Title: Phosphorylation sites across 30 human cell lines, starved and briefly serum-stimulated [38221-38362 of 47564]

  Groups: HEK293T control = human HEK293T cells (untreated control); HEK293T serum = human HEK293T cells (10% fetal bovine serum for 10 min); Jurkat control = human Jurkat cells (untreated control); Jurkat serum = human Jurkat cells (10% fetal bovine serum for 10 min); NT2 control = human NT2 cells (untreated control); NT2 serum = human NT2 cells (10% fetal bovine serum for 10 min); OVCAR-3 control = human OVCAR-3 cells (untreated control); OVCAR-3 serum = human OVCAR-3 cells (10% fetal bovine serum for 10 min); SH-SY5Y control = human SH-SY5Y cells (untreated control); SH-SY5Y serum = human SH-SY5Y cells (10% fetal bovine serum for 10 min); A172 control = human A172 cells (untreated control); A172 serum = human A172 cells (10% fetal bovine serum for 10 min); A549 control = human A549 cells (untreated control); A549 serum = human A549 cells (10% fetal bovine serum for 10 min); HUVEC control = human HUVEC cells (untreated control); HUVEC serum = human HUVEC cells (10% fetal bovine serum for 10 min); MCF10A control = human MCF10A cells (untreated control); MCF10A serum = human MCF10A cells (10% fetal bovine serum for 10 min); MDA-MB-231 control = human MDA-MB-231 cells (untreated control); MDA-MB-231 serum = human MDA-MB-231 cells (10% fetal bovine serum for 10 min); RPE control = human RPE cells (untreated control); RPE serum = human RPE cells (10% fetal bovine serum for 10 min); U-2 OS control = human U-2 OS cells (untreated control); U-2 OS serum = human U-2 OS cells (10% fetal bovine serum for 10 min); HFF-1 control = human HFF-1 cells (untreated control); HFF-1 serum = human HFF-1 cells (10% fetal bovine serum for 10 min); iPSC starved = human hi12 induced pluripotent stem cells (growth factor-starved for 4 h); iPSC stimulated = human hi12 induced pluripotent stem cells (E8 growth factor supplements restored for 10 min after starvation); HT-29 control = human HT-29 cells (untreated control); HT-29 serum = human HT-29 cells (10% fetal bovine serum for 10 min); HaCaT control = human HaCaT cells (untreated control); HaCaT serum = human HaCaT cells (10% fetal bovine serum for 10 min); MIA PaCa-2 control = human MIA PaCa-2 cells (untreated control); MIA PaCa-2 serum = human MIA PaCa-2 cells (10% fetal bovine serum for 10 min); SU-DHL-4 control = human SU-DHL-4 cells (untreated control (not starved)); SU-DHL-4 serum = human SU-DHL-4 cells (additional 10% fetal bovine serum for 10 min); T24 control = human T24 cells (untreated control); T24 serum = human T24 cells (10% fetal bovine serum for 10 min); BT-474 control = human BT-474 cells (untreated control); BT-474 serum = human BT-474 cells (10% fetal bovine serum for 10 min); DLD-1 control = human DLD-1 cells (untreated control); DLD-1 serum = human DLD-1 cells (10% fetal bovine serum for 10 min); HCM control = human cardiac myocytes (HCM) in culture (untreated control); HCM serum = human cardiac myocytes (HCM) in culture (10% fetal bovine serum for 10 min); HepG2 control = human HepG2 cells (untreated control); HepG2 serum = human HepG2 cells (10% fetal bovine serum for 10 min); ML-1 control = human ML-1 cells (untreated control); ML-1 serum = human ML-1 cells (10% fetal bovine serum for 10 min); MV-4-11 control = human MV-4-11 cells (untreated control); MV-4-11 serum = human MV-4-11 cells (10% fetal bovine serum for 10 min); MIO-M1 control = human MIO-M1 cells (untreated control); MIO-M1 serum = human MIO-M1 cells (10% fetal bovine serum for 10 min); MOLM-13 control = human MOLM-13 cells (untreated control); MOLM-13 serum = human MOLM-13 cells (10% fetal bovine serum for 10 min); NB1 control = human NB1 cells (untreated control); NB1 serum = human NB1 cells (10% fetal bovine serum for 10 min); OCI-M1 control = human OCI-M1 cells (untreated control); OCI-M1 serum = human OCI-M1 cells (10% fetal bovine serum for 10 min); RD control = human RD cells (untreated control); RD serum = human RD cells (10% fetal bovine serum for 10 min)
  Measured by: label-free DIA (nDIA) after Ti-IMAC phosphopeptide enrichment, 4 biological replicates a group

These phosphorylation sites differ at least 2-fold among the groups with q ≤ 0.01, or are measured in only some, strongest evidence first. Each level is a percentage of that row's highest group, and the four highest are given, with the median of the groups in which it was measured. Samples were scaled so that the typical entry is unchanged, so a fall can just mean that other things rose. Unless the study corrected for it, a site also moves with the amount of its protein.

gene,residue,protein id,protein,levels
USP6NL,T674,Q92738,USP6 N-terminal-like protein,"HepG2 serum (100), HUVEC serum (26), HepG2 control (6), HUVEC control (3)"
ATP7B,S23,P35670,Copper-transporting ATPase 2,"HEK293T serum (100), HEK293T control (51), HepG2 control (11), HepG2 serum (8), median of 8 (7)"
MAPK9,T183,P45984,Mitogen-activated protein kinase 9,"ML-1 serum (100), BT-474 serum (95), NB1 control (33), NT2 control (33), median of 12 (24)"
IRF2BP1,S117,Q8IU81,Interferon regulatory factor 2-binding protein 1,"MV-4-11 control (100), MV-4-11 serum (4)"
KCTD18,S301,Q6PI47,BTB/POZ domain-containing protein KCTD18,"MV-4-11 serum (100), MIA PaCa-2 control (56), HEK293T serum (49), T24 control (43), median of 20 (22)"
PTPN11,S554,Q06124,Tyrosine-protein phosphatase non-receptor type 11,"NT2 serum (100), NT2 control (3)"
SPATS2,T523,Q86XZ4,Spermatogenesis-associated serine-rich protein 2,"A549 control (100), T24 control (88), ML-1 serum (75), A172 control (63), median of 24 (30)"
KTI12,S71,Q96EK9,Protein KTI12 homolog,"MOLM-13 control (100), MOLM-13 serum (84), SU-DHL-4 control (17), SU-DHL-4 serum (8)"
ZNF513,S518,Q8N8E2,Zinc finger protein 513,"ML-1 control (100), ML-1 serum (2)"
STK10,S20,O94804,Serine/threonine-protein kinase 10,"SU-DHL-4 control (100), SU-DHL-4 serum (88), T24 control (10), T24 serum (7), median of 6 (7)"
ASH2L,S291,Q9UBL3,Set1/Ash2 histone methyltransferase complex subunit ASH2,"NT2 control (100), NT2 serum (58), OCI-M1 control (49), iPSC starved (44), median of 10 (27)"
WDR44,S565,Q5JSH3,WD repeat-containing protein 44,"Jurkat serum (100), Jurkat control (97), NT2 control (63), NT2 serum (4)"
SEC16A,S1030,O15027,Protein transport protein Sec16A,"BT-474 control (100), BT-474 serum (72), HaCaT serum (62), MIA PaCa-2 serum (55), median of 26 (26)"
MIS18BP1,S306,Q6P0N0,Mis18-binding protein 1,"SU-DHL-4 serum (100), U-2 OS serum (66), SU-DHL-4 control (61), A549 serum (33), median of 12 (26)"
ERCC5,S382,P28715,DNA excision repair protein ERCC-5,"SU-DHL-4 serum (100), HaCaT serum (89), Jurkat control (70), SU-DHL-4 control (62), median of 12 (28)"
ZNF490,S5,Q9ULM2,Zinc finger protein 490,"MV-4-11 control (100), BT-474 serum (66), MV-4-11 serum (47), SU-DHL-4 control (16), median of 6 (16)"
ADAR,S1089,P55265,Double-stranded RNA-specific adenosine deaminase,"MIA PaCa-2 serum (100), MIA PaCa-2 control (75), SU-DHL-4 control (62), SU-DHL-4 serum (60), median of 12 (24)"
SDC4,Y197,P31431,Syndecan-4,"MCF10A control (100), MCF10A serum (59), ML-1 serum (26), ML-1 control (24), median of 6 (24)"
NHSL3,Y525,Q9P206,NHS-like protein 3,"HaCaT control (100), U-2 OS control (72), BT-474 control (55), MCF10A control (53), median of 32 (17)"
RBBP8,T450,Q99708,DNA endonuclease RBBP8,"T24 serum (100), SU-DHL-4 serum (45), HaCaT serum (45), BT-474 serum (19), median of 10 (17)"
LARP4B,S532,Q92615,La-related protein 4B,"U-2 OS control (100), U-2 OS serum (3)"
TEAD1,S11,P28347,Transcriptional enhancer factor TEF-1,"A549 control (100), A549 serum (95), A172 serum (81), NB1 serum (78), median of 50 (27)"
TAF15,T279,Q92804,TATA-binding protein-associated factor 2N,"A172 serum (100), A172 control (91), iPSC stimulated (84), iPSC starved (4)"
IFT81,S661,Q8WYA0,Intraflagellar transport protein 81 homolog,"SH-SY5Y serum (100), NT2 serum (42), NT2 control (4), SH-SY5Y control (2)"
ZXDB,S747,P98169,Zinc finger X-linked protein ZXDB,"U-2 OS control (100), U-2 OS serum (49), HEK293T serum (32), HEK293T control (4)"
STK10,S179,O94804,Serine/threonine-protein kinase 10,"SU-DHL-4 control (100), SU-DHL-4 serum (50), OCI-M1 serum (27), OCI-M1 control (20), median of 6 (20)"
SNRNP27,S132,Q8WVK2,U4/U6.U5 small nuclear ribonucleoprotein 27 kDa protein,"SH-SY5Y serum (100), SH-SY5Y control (82), U-2 OS serum (77), U-2 OS control (75), median of 16 (15)"
AKAP9,Y3839,Q99996,A-kinase anchor protein 9,"ML-1 control (100), ML-1 serum (3)"
SYNPO2L,S788 and/or S790,Q9H987,Synaptopodin 2-like protein,"RD control (100), RD serum (72), HFF-1 control (15), HFF-1 serum (10)"
PTPRM,S854,P28827,Receptor-type tyrosine-protein phosphatase mu,"MCF10A serum (100), MCF10A control (3)"
ZNF281,S696,Q9Y2X9,Zinc finger protein 281,"RPE serum (100), RPE control (4)"
ARHGEF5,S828,Q12774,Rho guanine nucleotide exchange factor 5,"OVCAR-3 control (100), OVCAR-3 serum (26), ML-1 serum (9), ML-1 control (7)"
TAF6,T120,P49848,Transcription initiation factor TFIID subunit 6,"MOLM-13 serum (100), Jurkat serum (93), Jurkat control (88), MOLM-13 control (87), median of 20 (52)"
PPP1R18,S163,Q6NYC8,Phostensin,"HFF-1 control (100), HCM control (96), HCM serum (92), A172 control (82), median of 18 (31)"
KIAA1217,S183,Q5T5P2,Sickle tail protein homolog,"HaCaT serum (100), HaCaT control (90), OVCAR-3 control (19), OVCAR-3 serum (7)"
WDR47,S374,O94967,WD repeat-containing protein 47,"MDA-MB-231 serum (100), U-2 OS serum (94), U-2 OS control (68), NB1 control (66), median of 12 (21)"
EVI2A,T218,P22794,Protein EVI2A,"MIO-M1 control (100), MIO-M1 serum (2)"
ITSN2,S114,Q9NZM3,Intersectin-2,"OCI-M1 control (100), ML-1 control (63), HEK293T serum (53), ML-1 serum (45), median of 6 (45)"
RNF214,S494,Q8ND24,RING finger protein 214,"BT-474 control (100), BT-474 serum (3)"
MTMR4,Y1008,Q9NYA4,"Phosphatidylinositol-3,5-bisphosphate 3-phosphatase MTMR4","NB1 control (100), BT-474 control (34), NB1 serum (32), BT-474 serum (19), median of 12 (8)"
DLG5,T718,Q8TDM6,Disks large homolog 5,"RD control (100), T24 control (85), RD serum (66), NB1 control (24), median of 8 (21)"
AHNAK2,S1011,Q8IVF2,Protein AHNAK2,"A172 serum (100), A172 control (82), MDA-MB-231 control (4), MDA-MB-231 serum (3)"
PHLDB2,S932,Q86SQ0,Pleckstrin homology-like domain family B member 2,"RD control (100), RD serum (49), HFF-1 serum (36), HFF-1 control (32), median of 6 (32)"
IER2,S126,Q9BTL4,Immediate early response gene 2 protein,"MIA PaCa-2 serum (100), MDA-MB-231 serum (61), RD control (20), MIA PaCa-2 control (3), median of 6 (3)"
PHKA1,T976,P46020,"Phosphorylase b kinase regulatory subunit alpha, skeletal muscle isoform","U-2 OS serum (100), U-2 OS control (2)"
MED12,S688,Q93074,Mediator of RNA polymerase II transcription subunit 12,"MOLM-13 control (100), MOLM-13 serum (81), MV-4-11 control (50), RD control (39), median of 8 (35)"
RIN2,T767,Q8WYP3,Ras and Rab interactor 2,"HUVEC control (100), HUVEC serum (60), T24 serum (31), HCM serum (21), median of 10 (18)"
HSP90AB1,Y596,P08238,Heat shock protein HSP 90-beta,"SU-DHL-4 serum (100), SU-DHL-4 control (70), MOLM-13 control (31), MV-4-11 serum (23), median of 8 (22)"
ROBO3,S1216,Q96MS0,Roundabout homolog 3,"HUVEC control (100), MCF10A serum (43), MCF10A control (41), HUVEC serum (22), median of 8 (14)"
CGN,Y105,Q9P2M7,Cingulin,"iPSC starved (100), iPSC stimulated (74), NT2 control (41), OVCAR-3 control (28), median of 6 (28)"
CAV1,T15,Q03135,Caveolin-1,"MIO-M1 control (100), MIO-M1 serum (82), RD serum (10), RD control (5)"
RBM7,T110,Q9Y580,RNA-binding protein 7,"NT2 serum (100), NT2 control (4)"
DCBLD1,S619,Q8N8Z6,"Discoidin, CUB and LCCL domain-containing protein 1","HFF-1 control (100), HUVEC serum (56), HUVEC control (44), MIO-M1 control (38), median of 12 (18)"
ARHGAP29,S1175,Q52LW3,Rho GTPase-activating protein 29,"HCM control (100), HCM serum (77), ML-1 control (49), HFF-1 control (17), median of 12 (10)"
TJP3,S327,O95049,Tight junction protein ZO-3,"HaCaT control (100), OVCAR-3 serum (83), BT-474 control (81), OVCAR-3 control (74), median of 8 (70)"
LTV1,S248,Q96GA3,Protein LTV1 homolog,"MDA-MB-231 control (100), HFF-1 control (46), RPE control (45), MDA-MB-231 serum (32), median of 6 (32)"
PHLDB1,T338,Q86UU1,Pleckstrin homology-like domain family B member 1,"HUVEC control (100), HUVEC serum (31), HFF-1 serum (12), HFF-1 control (2)"
SOS1,Y337,Q07889,Son of sevenless homolog 1,"HFF-1 control (100), HFF-1 serum (92), ML-1 control (7), ML-1 serum (7)"
ZNF423,S356,Q2M1K9,Zinc finger protein 423,"NB1 serum (100), NB1 control (78), NT2 serum (70), RD serum (55), median of 10 (47)"
BIRC6,S4848,Q9NR09,Dual E2 ubiquitin-conjugating enzyme/E3 ubiquitin-protein ligase BIRC6,"U-2 OS serum (100), HEK293T serum (48), OVCAR-3 serum (32), HEK293T control (21), median of 8 (10)"
SHANK2,T943,Q9UPX8,SH3 and multiple ankyrin repeat domains protein 2,"A549 control (100), A549 serum (2)"
FAM114A2,S266,Q9NRY5,Protein FAM114A2,"SU-DHL-4 control (100), MV-4-11 control (98), MOLM-13 control (75), MV-4-11 serum (73), median of 10 (20)"
CASZ1,S356,Q86V15,Zinc finger protein castor homolog 1,"BT-474 serum (100), BT-474 control (98), HaCaT serum (25), HT-29 serum (10), median of 6 (10)"
PSD,S86,A5PKW4,PH and SEC7 domain-containing protein 1,"SH-SY5Y serum (100), SH-SY5Y control (3)"
CLCC1,S464,Q96S66,Chloride channel CLIC-like protein 1,"HaCaT control (100), HT-29 control (67), U-2 OS serum (65), iPSC stimulated (54), median of 44 (26)"
FNIP1,S174,Q8TF40,Folliculin-interacting protein 1,"SU-DHL-4 serum (100), SU-DHL-4 control (83), DLD-1 control (71), DLD-1 serum (7)"
AFDN,Y1375,P55196,Afadin,"U-2 OS serum (100), U-2 OS control (96), MCF10A serum (73), MCF10A control (31), median of 6 (31)"
BRF1,S547,Q92994,Transcription factor IIIB 90 kDa subunit,"HEK293T control (100), BT-474 control (83), HEK293T serum (52), ML-1 serum (33), median of 6 (33)"
ABL1,T844,P00519,Tyrosine-protein kinase ABL1,"OVCAR-3 control (100), OVCAR-3 serum (76), BT-474 serum (63), BT-474 control (61), median of 18 (25)"
HNF4G,T95,Q14541,Hepatocyte nuclear factor 4-gamma,"HT-29 serum (100), HT-29 control (2)"
TJP1,S1196,Q07157,Tight junction protein 1,"HFF-1 serum (100), HUVEC serum (22), ML-1 serum (22), MIO-M1 control (19), median of 16 (8)"
ADPRS,S67,Q9NX46,ADP-ribosylhydrolase ARH3,"HUVEC serum (100), ML-1 serum (95), HUVEC control (93), RD serum (89), median of 24 (41)"
SMARCC1,S822,Q92922,SWI/SNF complex subunit SMARCC1,"SU-DHL-4 serum (100), T24 serum (72), Jurkat control (71), SU-DHL-4 control (46), median of 10 (27)"
ITGB4,S1291,P16144,Integrin beta-4,"HaCaT serum (100), HaCaT control (84), MDA-MB-231 serum (10), MDA-MB-231 control (8)"
ARHGEF18,S956,Q6ZSZ5,Rho guanine nucleotide exchange factor 18,"MOLM-13 control (100), MOLM-13 serum (2)"
TTC28,S1372,Q96AY4,Tetratricopeptide repeat protein 28,"NB1 serum (100), NB1 control (87), MV-4-11 serum (81), T24 control (75), median of 18 (47)"
ATXN2L,T182,Q8WWM7,Ataxin-2-like protein,"ML-1 control (100), ML-1 serum (70), U-2 OS control (29), HFF-1 control (26), median of 8 (26)"
RPS24,Y81,P62847,Small ribosomal subunit protein eS24,"U-2 OS serum (100), U-2 OS control (65), HEK293T serum (15), HEK293T control (3)"
RABL6,T408,Q3YEC7,Rab-like protein 6,"Jurkat control (100), Jurkat serum (51), MOLM-13 serum (29), MOLM-13 control (17), median of 10 (14)"
BEND3,S33,Q5T5X7,BEN domain-containing protein 3,"Jurkat serum (100), Jurkat control (80), iPSC stimulated (65), MOLM-13 control (53), median of 14 (21)"
LIMCH1,S511,Q9UPQ0,LIM and calponin homology domains-containing protein 1,"ML-1 serum (100), NB1 serum (96), NB1 control (44), MCF10A serum (25), median of 6 (25)"
SNAP23,Y139,O00161,Synaptosomal-associated protein 23,"HUVEC control (100), U-2 OS control (24), HUVEC serum (24), Jurkat serum (18), median of 8 (17)"
MAP4,T942,P27816,Microtubule-associated protein 4,"OVCAR-3 control (100), HUVEC control (29), A172 control (23), MCF10A control (21), median of 10 (19)"
FILIP1,S827,Q7Z7B0,Filamin-A-interacting protein 1,"RD control (100), RD serum (58), OVCAR-3 serum (16), NT2 serum (15), median of 6 (15)"
XAGE1A,S20,Q9HD64,X antigen family member 1,"MOLM-13 control (100), MOLM-13 serum (82), MDA-MB-231 control (58), U-2 OS serum (45), median of 8 (42)"
RPGR,S979,Q92834,X-linked retinitis pigmentosa GTPase regulator,"HEK293T control (100), HEK293T serum (82), NT2 control (52), NT2 serum (40), median of 8 (28)"
DNTTIP2,T329,Q5QJE6,Deoxynucleotidyltransferase terminal-interacting protein 2,"MIO-M1 control (100), MIO-M1 serum (3)"
CAMSAP2,S877,Q08AD1,Calmodulin-regulated spectrin-associated protein 2,"U-2 OS serum (100), U-2 OS control (72), NB1 control (55), A172 serum (45), median of 6 (45)"
MAPK1,Y64,P28482,Mitogen-activated protein kinase 1,"MIO-M1 serum (100), RD control (47), MIO-M1 control (3), RD serum (2)"
MAGI1,T1310,Q96QZ7,"Membrane-associated guanylate kinase, WW and PDZ domain-containing protein 1","MIO-M1 control (100), HCM control (38), MIO-M1 serum (25), HCM serum (20), median of 6 (20)"
SPHK2,T404,Q9NRA0,Sphingosine kinase 2,"MIA PaCa-2 serum (100), Jurkat control (62), iPSC stimulated (51), Jurkat serum (50), median of 10 (42)"
SIVA1,Y53,O15304,Apoptosis regulatory protein Siva,"A549 control (100), MIA PaCa-2 serum (68), A549 serum (41), iPSC stimulated (37), median of 8 (17)"
FAM171A1,S735,Q5VUB5,Protein FAM171A1,"HepG2 control (100), NB1 control (51), SH-SY5Y control (46), NT2 control (26), median of 16 (12)"
XRCC6,Y103,P12956,X-ray repair cross-complementing protein 6,"SU-DHL-4 control (100), SU-DHL-4 serum (81), MV-4-11 control (22), MV-4-11 serum (21), median of 10 (19)"
LCK,Y51,P06239,Tyrosine-protein kinase Lck,"iPSC stimulated (100), iPSC starved (48), NT2 control (46), NT2 serum (3)"
CRTC2,S464,Q53ET0,CREB-regulated transcription coactivator 2,"MIA PaCa-2 serum (100), MIA PaCa-2 control (2)"
KMT2E,Y779,Q8IZD2,Inactive histone-lysine N-methyltransferase 2E,"SH-SY5Y control (100), SH-SY5Y serum (93), MOLM-13 control (16), MOLM-13 serum (7)"
MYPN,S867,Q86TC9,Myopalladin,"MIA PaCa-2 control (100), MIA PaCa-2 serum (86), RD control (9), RD serum (7)"
PTPN12,T637,Q05209,Tyrosine-protein phosphatase non-receptor type 12,"MV-4-11 control (100), MV-4-11 serum (4)"
ROBO3,Y1148,Q96MS0,Roundabout homolog 3,"MCF10A serum (100), MIA PaCa-2 control (60), MIA PaCa-2 serum (27), MCF10A control (9), median of 6 (9)"
CAPRIN1,T345,Q14444,Caprin-1,"iPSC stimulated (100), iPSC starved (2)"
ARHGEF11,S17,O15085,Rho guanine nucleotide exchange factor 11,"NT2 serum (100), MV-4-11 control (51), MV-4-11 serum (43), NT2 control (4)"
PLCG2,S443,P16885,"1-phosphatidylinositol 4,5-bisphosphate phosphodiesterase gamma-2","SU-DHL-4 control (100), SU-DHL-4 serum (81), MOLM-13 control (42), MOLM-13 serum (39), median of 6 (39)"
ARHGAP15,S212,Q53QZ3,Rho GTPase-activating protein 15,"SU-DHL-4 serum (100), SU-DHL-4 control (84), Jurkat serum (46), Jurkat control (29), median of 10 (26)"
ZFC3H1,S15,O60293,Zinc finger C3H1 domain-containing protein,"MIA PaCa-2 serum (100), SU-DHL-4 serum (79), MIA PaCa-2 control (69), HUVEC serum (65), median of 26 (36)"
DTNBP1,T168,Q96EV8,Dysbindin,"HUVEC control (100), HUVEC serum (92), MIO-M1 serum (75), SH-SY5Y serum (57), median of 24 (21)"
RAD52,S229,P43351,DNA repair protein RAD52 homolog,"MIO-M1 control (100), MCF10A serum (4), MIO-M1 serum (2), MCF10A control (2)"
CD2AP,T465,Q9Y5K6,CD2-associated protein,"BT-474 serum (100), BT-474 control (81), HT-29 control (80), OCI-M1 control (58), median of 10 (34)"
PPP1R12C,S604,Q9BZL4,Protein phosphatase 1 regulatory subunit 12C,"MDA-MB-231 serum (100), ML-1 control (94), ML-1 serum (89), MDA-MB-231 control (85), median of 26 (43)"
AHNAK2,S3156,Q8IVF2,Protein AHNAK2,"A172 serum (100), A172 control (82), MDA-MB-231 control (7), MDA-MB-231 serum (3)"
APBA3,S28,O96018,Amyloid-beta A4 precursor protein-binding family A member 3,"U-2 OS serum (100), Jurkat serum (73), RD serum (47), U-2 OS control (38), median of 6 (38)"
FERMT3,S484,Q86UX7,Fermitin family homolog 3,"SU-DHL-4 control (100), SU-DHL-4 serum (85), OCI-M1 serum (68), OCI-M1 control (52), median of 8 (38)"
MAML1,T290,Q92585,Mastermind-like protein 1,"NB1 serum (100), MCF10A serum (37), OCI-M1 serum (34), DLD-1 serum (33), median of 10 (20)"
TMEM169,T103,Q96HH4,Transmembrane protein 169,"NB1 control (100), NB1 serum (89), SH-SY5Y control (28), SH-SY5Y serum (3)"
SELENOS,Y45,Q9BQE4,Selenoprotein S,"MCF10A control (100), MCF10A serum (46), HaCaT control (32), HaCaT serum (13), median of 8 (8)"
LMBRD2,S633,Q68DH5,G-protein coupled receptor-associated protein LMBRD2,"BT-474 control (100), BT-474 serum (97), SH-SY5Y serum (56), SH-SY5Y control (3)"
GART,Y638,P22102,Trifunctional purine biosynthetic protein adenosine-3,"MOLM-13 serum (100), MOLM-13 control (64), DLD-1 control (45), MDA-MB-231 control (45), median of 18 (25)"
PTPN1,Y66,P18031,Tyrosine-protein phosphatase non-receptor type 1,"MV-4-11 serum (100), MV-4-11 control (78), MOLM-13 serum (51), MOLM-13 control (30), median of 6 (30)"
KIF21A,T581,Q7Z4S6,Kinesin-like protein KIF21A,"HaCaT control (100), SH-SY5Y control (97), NT2 control (30), OVCAR-3 control (22), median of 10 (20)"
FARSA,T299,Q9Y285,Phenylalanine--tRNA ligase alpha subunit,"U-2 OS serum (100), HT-29 control (33), HT-29 serum (18), HCM serum (16), median of 8 (6)"
CAST,S544,P20810,Calpastatin,"MIA PaCa-2 serum (100), MIA PaCa-2 control (64), A172 control (7), A172 serum (3)"
DMTN,S81,Q08495,Dematin,"OCI-M1 serum (100), OCI-M1 control (64), A549 control (62), A549 serum (49), median of 8 (25)"
PALLD,Y1326,Q8WX93,Palladin,"HFF-1 serum (100), HFF-1 control (83), HCM serum (30), HCM control (21), median of 6 (21)"
PDLIM1,Y151,O00151,PDZ and LIM domain protein 1,"HaCaT serum (100), HaCaT control (62), MV-4-11 control (34), ML-1 serum (31), median of 6 (31)"
TBKBP1,Y462,A7MCY6,TANK-binding kinase 1-binding protein 1,"MIA PaCa-2 control (100), HEK293T control (69), HEK293T serum (51), HCM control (35), median of 14 (14)"
DVL2,T39,O14641,Segment polarity protein dishevelled homolog DVL-2,"MOLM-13 control (100), MCF10A control (58), RPE control (42), RPE serum (38), median of 6 (38)"
ARHGEF26,S296,Q96DR7,Rho guanine nucleotide exchange factor 26,"U-2 OS serum (100), MIO-M1 serum (91), U-2 OS control (63), MIO-M1 control (48), median of 10 (21)"
ZNF79,S150,Q15937,Zinc finger protein 79,"BT-474 control (100), BT-474 serum (58), T24 serum (17), T24 control (2)"
PRRC2C,T1471,Q9Y520,Protein PRRC2C,"RPE serum (100), MIO-M1 control (83), RPE control (67), HCM serum (42), median of 8 (38)"
RIPOR1,S357,Q6ZS17,Rho family-interacting cell polarization regulator 1,"MIO-M1 serum (100), HUVEC serum (61), MIO-M1 control (21), HEK293T serum (20), median of 10 (12)"
CEP57,T58,Q86XR8,Centrosomal protein of 57 kDa,"T24 control (100), OCI-M1 serum (81), OCI-M1 control (71), DLD-1 serum (69), median of 10 (36)"
SDK2,Y2102,Q58EX2,Protein sidekick-2,"U-2 OS serum (100), NT2 serum (44), RD serum (30), A549 serum (20), median of 8 (10)"
BLTP3B,S962,A0JNW5,Bridge-like lipid transfer protein family member 3B,"BT-474 control (100), NT2 serum (98), NT2 control (75), MDA-MB-231 control (59), median of 22 (28)"
NOL8,S1104,Q76FK4,Nucleolar protein 8,"BT-474 control (100), BT-474 serum (65), SH-SY5Y control (57), SH-SY5Y serum (55), median of 8 (54)"
SMYD4,T186,Q8IYR2,Protein-lysine N-methyltransferase SMYD4,"SH-SY5Y control (100), SH-SY5Y serum (76), HepG2 control (24), HepG2 serum (21), median of 6 (21)"
IST1,S294,P53990,IST1 homolog,"HT-29 control (100), HT-29 serum (85), MOLM-13 control (28), ML-1 serum (27), median of 8 (20)"
COPB1,S672,P53618,Coatomer subunit beta,"HFF-1 serum (100), ML-1 serum (90), ML-1 control (33), HFF-1 control (31), median of 8 (21)"
STX5,S250,Q13190,Syntaxin-5,"HaCaT serum (100), OCI-M1 control (27), OCI-M1 serum (13), HaCaT control (1)"
AHNAK,T5009,Q09666,Neuroblast differentiation-associated protein AHNAK,"HUVEC serum (100), A172 serum (51), HFF-1 serum (39), A172 control (39), median of 12 (15)"
SUZ12,S37,Q15022,Polycomb protein SUZ12,"iPSC starved (100), iPSC stimulated (95), U-2 OS control (85), RD control (84), median of 18 (39)"
JPT1,S88,Q9UK76,Jupiter microtubule associated homolog 1,"Jurkat control (100), T24 serum (94), U-2 OS serum (79), A172 serum (66), median of 16 (28)"
HNRNPM,S377,P52272,Heterogeneous nuclear ribonucleoprotein M,"MOLM-13 control (100), MV-4-11 serum (98), SU-DHL-4 control (90), Jurkat control (76), median of 16 (34)"